Urinary amino acids and nucleosides in healthy adults and in gallstone patients with two traditional Chinese medicine syndromes

Urine was collected from healthy adults and from people with gallstones (cholelithiasis). Traditional Chinese medicine practitioners had classified each patient as either 'Liver Qi Stagnation' or 'Liver-Gallbladder Damp-Heat', two syndrome patterns defined by symptoms, tongue and pulse, not by laboratory tests. Amino acids, nucleosides and related small molecules were quantified against standards by targeted hydrophilic-interaction LC-MS/MS.

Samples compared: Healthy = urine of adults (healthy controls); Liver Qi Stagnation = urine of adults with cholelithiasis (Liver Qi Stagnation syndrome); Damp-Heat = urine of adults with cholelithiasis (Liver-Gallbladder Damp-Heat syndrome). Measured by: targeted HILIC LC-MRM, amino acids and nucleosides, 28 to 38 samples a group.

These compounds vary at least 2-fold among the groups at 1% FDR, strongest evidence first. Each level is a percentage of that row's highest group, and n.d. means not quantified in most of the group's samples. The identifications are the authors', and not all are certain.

Kynurenine: Healthy = 20, Liver Qi Stagnation = 29, Damp-Heat = 100; 3-Methylhistidine: Healthy = 100, Liver Qi Stagnation = 28, Damp-Heat = 20; Anserine: Healthy = 100, Liver Qi Stagnation = 15, Damp-Heat = 21; Trigonelline: Healthy = 100, Liver Qi Stagnation = 24, Damp-Heat = 20; Methionine sulfoxide: Healthy = 37, Liver Qi Stagnation = 35, Damp-Heat = 100; Methionine: Healthy = 27, Liver Qi Stagnation = 27, Damp-Heat = 100; Citrulline: Healthy = 32, Liver Qi Stagnation = 40, Damp-Heat = 100; N1-Acetylspermidine: Healthy = 43, Liver Qi Stagnation = 47, Damp-Heat = 100; Guanidoacetic acid: Healthy = 100, Liver Qi Stagnation = 63, Damp-Heat = 35; Isoleucine: Healthy = 41, Liver Qi Stagnation = 53, Damp-Heat = 100; Tryptophan: Healthy = 48, Liver Qi Stagnation = 47, Damp-Heat = 100; 2'-O-Methyluridine: Healthy = 48, Liver Qi Stagnation = 60, Damp-Heat = 100; Asparagine: Healthy = 53, Liver Qi Stagnation = 49, Damp-Heat = 100.

Kynurenine, a tryptophan-pathway metabolite, along with methionine, its sulfoxide, citrulline and isoleucine, peaks in the Damp-Heat group. 3-Methylhistidine and anserine, which largely come from eating meat and fish, and trigonelline, mostly from coffee, are highest in the healthy controls. These three may therefore reflect diet, perhaps patients avoiding fatty foods, rather than the disease itself.